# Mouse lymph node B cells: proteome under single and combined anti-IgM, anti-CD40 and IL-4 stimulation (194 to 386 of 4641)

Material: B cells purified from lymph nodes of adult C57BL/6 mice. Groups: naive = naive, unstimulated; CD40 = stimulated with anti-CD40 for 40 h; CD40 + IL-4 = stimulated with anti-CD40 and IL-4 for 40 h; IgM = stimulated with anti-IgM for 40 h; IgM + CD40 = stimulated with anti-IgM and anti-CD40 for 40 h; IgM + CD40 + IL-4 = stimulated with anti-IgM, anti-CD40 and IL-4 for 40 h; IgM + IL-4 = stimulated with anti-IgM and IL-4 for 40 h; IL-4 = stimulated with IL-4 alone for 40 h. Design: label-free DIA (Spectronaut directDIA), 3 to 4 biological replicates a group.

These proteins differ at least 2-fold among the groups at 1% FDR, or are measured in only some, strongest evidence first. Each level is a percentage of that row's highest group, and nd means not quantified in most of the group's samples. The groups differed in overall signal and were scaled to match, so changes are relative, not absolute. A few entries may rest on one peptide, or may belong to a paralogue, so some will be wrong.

Gene	naive	CD40	CD40 + IL-4	IgM	IgM + CD40	IgM + CD40 + IL-4	IgM + IL-4	IL-4
Irs2	nd	49	9	100	28	2	12	31
Cdk4	9	47	81	100	100	94	99	55
Klhdc4	12	50	84	90	92	100	93	55
Plekhm1	84	30	61	7	17	11	33	100
Tarbp1	6	30	51	94	100	80	74	26
Mcm5	12	33	87	100	94	86	94	40
Vhl	9	30	54	69	72	85	100	33
Traf1	10	50	93	42	100	57	34	15
Anxa6	100	64	18	31	23	14	13	37
Lcmt2	nd	<1	100	5	9	24	83	60
Cybc1	100	55	22	24	18	15	13	42
Ccm2	100	91	41	29	27	11	15	72
Pcif1	100	60	20	18	15	12	14	42
Neil1	100	55	26	17	11	11	8	39
Cpm	100	84	6	8	6	4	4	25
Fcgr2	43	100	16	78	48	10	10	41
Timm17a	5	24	100	63	89	84	97	35
Noa1	9	38	63	80	100	78	72	38
Fem1b	4	15	47	65	100	80	68	11
Pld4	100	80	46	70	48	9	18	82
Il4i1	12	32	89	30	29	100	97	86
Grn	4	37	38	100	81	29	53	32
Cytip	68	49	27	49	51	8	10	100
Psat1	10	37	68	64	100	90	57	26
P01796	100	52	38	14	11	9	10	51
Atad5	nd	8	100	77	80	87	86	20
Pml	100	52	28	23	23	14	15	48
Dpp4	74	100	50	53	41	10	18	75
Pctp	100	88	31	29	30	13	8	47
Syne2	13	7	7	100	57	6	19	8
Pgm2	100	74	23	27	23	20	17	40
Sdc4	5	96	94	26	37	15	18	100
Acsf2	100	69	26	26	20	16	17	56
Abcd1	92	42	86	16	10	7	15	100
Hp1bp3	100	64	26	24	16	14	15	49
Naga	100	48	10	16	11	7	8	28
Serping1	54	100	4	13	13	3	2	7
Sfxn3	100	68	26	20	15	12	15	57
Eml3	100	21	14	13	10	10	12	20
Crip1	100	93	27	27	17	15	21	80
Mcm4	14	37	82	100	95	93	92	39
Bin1	100	81	28	27	21	15	18	63
Ptk2b	100	69	27	23	16	15	17	54
Plcb2	100	91	22	54	43	4	8	49
Mvd	9	22	61	37	72	100	74	42
Cdca7	5	25	74	78	100	76	66	24
Nkrf	9	34	85	59	80	80	100	58
H1-2	100	84	17	29	22	15	13	40
Hide1	76	57	40	10	nd	5	14	100
Rftn1	17	69	50	100	76	43	53	63
Abi3	100	85	31	26	23	9	10	48
Ube2s	4	22	75	80	100	85	82	28
Plk1	nd	4	52	90	100	84	70	9
Elk3	57	100	2	25	15	30	10	<1
Tk2	100	60	12	7	nd	5	6	35
Slamf1	49	45	100	nd	17	10	3	34
Bend3	4	27	53	88	100	84	81	35
Cmpk2	100	56	19	19	17	12	11	45
Scd2	6	11	91	18	50	100	80	20
Tmed8	30	29	100	14	13	41	39	79
Lsm14b	11	66	94	93	100	95	90	63
Rgl2	100	44	14	7	nd	5	8	47
Calcoco1	5	23	37	51	33	68	100	59
Ttf2	8	28	69	73	100	91	90	37
Tgtp2/Tgtp1	10	13	100	3	58	72	90	100
Mrpl12	35	16	93	83	95	100	96	66
Kntc1	nd	9	58	100	92	89	86	21
Blm	nd	8	100	49	72	91	98	30
Arhgap4	100	66	27	31	18	14	22	65
Ttc38	100	33	18	15	10	10	13	31
Mcm2	15	38	83	100	94	93	94	44
Sgk3	100	67	60	9	20	7	9	58
Stmn2	7	31	38	100	82	46	32	15
Arrb1	100	94	9	19	12	6	11	35
Kif2c	nd	8	64	62	88	92	100	11
Ubap2	14	38	73	85	90	100	91	39
Znf512	100	59	26	19	13	15	19	51
Tonsl	5	13	72	83	76	92	100	29
Samhd1	100	62	35	18	18	15	18	76
Znf22	100	57	34	16	14	12	15	75
Matk	100	29	6	22	20	13	17	14
Fdps	12	36	86	51	87	100	81	56
Ccdc71l	43	12	29	3	4	14	29	100
Atxn10	15	47	65	70	83	100	85	40
Gbp5	20	48	100	5	75	23	20	49
Lyn	100	91	34	50	39	16	17	63
Macroh2a1	100	77	26	28	22	17	16	48
Aldh3a2	100	54	24	29	21	14	15	42
Ybx3	15	48	67	87	100	99	87	45
Fgd2	89	50	65	23	24	15	22	100
Ankrd44	100	70	38	33	24	18	21	74
Ell3	100	38	7	nd	<1	nd	nd	17
Igfbp2	71	100	7	5	12	9	3	14
Arap2	23	15	32	8	5	5	8	100
Ets1	100	62	50	22	15	14	26	90
Itprip	100	45	14	18	14	9	12	39
P01864	79	80	46	53	37	13	14	100
Serpina3f	2	9	100	nd	28	37	33	45
Spdl1	nd	<1	82	14	36	35	35	100
Cxcr5	100	91	51	22	23	12	15	65
Cxxc5	100	44	5	17	4	3	6	19
Card19	100	43	5	7	8	4	3	45
Arhgap18	100	37	1	5	nd	nd	3	4
Kynu	85	87	100	22	38	33	14	35
Gemin6	9	27	68	71	82	100	97	37
Mad2l1	14	36	64	92	100	89	80	28
Fmnl1	100	71	26	34	22	17	18	54
Myadm	100	62	14	24	13	13	10	24
Rpl22l1	11	36	73	94	100	90	86	36
Mdm1	100	34	7	4	nd	4	4	28
Anln	nd	3	73	82	100	96	97	4
Slc4a7	18	12	68	17	31	100	73	44
Sypl1	34	49	60	15	12	18	26	100
Isg20	85	37	100	11	12	32	51	92
Slc3a2	16	61	85	89	97	100	89	59
Epcam	nd	10	40	38	35	87	100	67
Fabp5	10	12	57	35	50	100	74	17
Txlna	16	44	100	76	82	87	96	63
Abcf2	17	51	65	89	100	92	76	41
Mt1	nd	3	16	14	21	57	100	8
Parp3	100	72	31	26	22	17	21	52
Bzw2	15	52	55	92	100	85	64	30
Gpcpd1	13	40	58	100	92	56	59	50
Nckipsd	15	35	28	100	97	32	44	31
Top2a	16	31	87	85	100	90	84	31
Cox17	5	7	48	46	100	67	37	29
Shmt2	18	37	83	69	85	100	78	41
Pola2	16	40	73	100	97	87	80	37
Senp7	100	66	28	15	10	13	22	55
Prmt7	10	28	67	74	95	100	85	33
Lyar	15	37	77	75	96	100	82	47
Arhgdib	100	80	35	28	25	21	19	67
Mapk11	100	26	26	nd	nd	4	11	32
Baiap2	8	27	52	100	81	56	90	49
Slfn2	13	33	34	80	100	77	73	39
Nlrc4	100	25	2	5	nd	nd	nd	5
Cdh17	nd	57	66	6	nd	nd	5	100
Glipr2	13	18	60	15	13	35	38	100
Cbr3	100	40	13	29	23	15	10	29
Snx29	24	7	51	nd	nd	5	10	100
Ikzf3	100	72	38	24	17	15	20	62
Cirbp	100	79	15	28	21	12	11	34
Ska3	nd	9	71	62	74	88	100	8
Gcat	nd	7	76	28	59	95	100	37
Bicra	65	52	77	16	16	35	69	100
Timm10	44	3	88	65	76	85	90	100
Lpxn	51	40	60	19	14	35	38	100
Ftsj3	14	41	74	77	100	90	79	37
Atp2a1	100	49	nd	nd	85	nd	<1	nd
Lpcat2	100	61	5	2	4	2	nd	16
Csrp2	12	14	16	100	58	38	48	8
Sowahc	nd	2	15	34	100	17	12	nd
Utp14b	nd	nd	97	22	68	100	98	8
Zbtb14	100	39	29	9	9	13	18	36
Stat5a	16	26	48	58	60	100	95	39
Ap1s3	100	80	24	49	39	20	15	42
Hck	100	53	7	7	6	6	6	17
Brip1	nd	4	75	44	60	78	100	5
Alb	41	100	16	10	10	8	7	27
Naf1	6	25	70	37	54	96	100	43
Atp8a1	100	71	28	13	13	10	14	60
Tecpr1	100	46	7	17	12	4	4	12
Sorl1	100	51	24	29	13	13	19	50
Tmem134	100	87	nd	11	9	7	nd	93
Tlr7	9	7	100	47	73	79	67	44
Rpl4	15	47	67	99	100	96	88	48
Acyp1	100	58	16	30	24	19	18	32
Srm	12	36	50	72	100	79	57	24
Thy1	7	15	100	6	7	8	nd	16
Fgr	100	51	20	9	4	5	9	40
Mob1a	100	nd	4	nd	nd	9	8	8
Myo1f	100	43	16	15	nd	nd	2	23
Siglec10	100	63	30	42	21	6	17	44
F5	18	41	100	9	9	6	5	57
Pros1	8	15	32	3	nd	59	100	16
Aldh2	100	64	23	41	35	20	20	36
Ablim1	100	62	51	16	18	24	24	79
Rpl18	9	25	51	98	100	87	75	23
Irak3	100	58	21	17	18	12	12	35
Slc25a53	100	63	62	8	6	29	22	69
Esf1	18	39	86	67	91	100	94	52
Pbk	nd	9	70	71	80	93	100	21
Ralgps2	100	61	42	16	15	13	25	77
Hsd17b11	100	87	29	38	29	18	19	58
Myl4	100	49	12	nd	3	nd	nd	35
Cd36	15	100	5	41	61	nd	nd	5
Dgka	100	83	24	12	8	10	16	74
Trim34a	100	73	53	21	25	12	18	85
Kif15	nd	10	74	93	100	96	98	26
Csde1	22	55	71	91	100	97	84	49
Ccr7	10	83	8	100	91	16	13	8
Irgm2	12	51	93	8	59	58	69	100
Akap13	100	67	17	23	19	17	17	33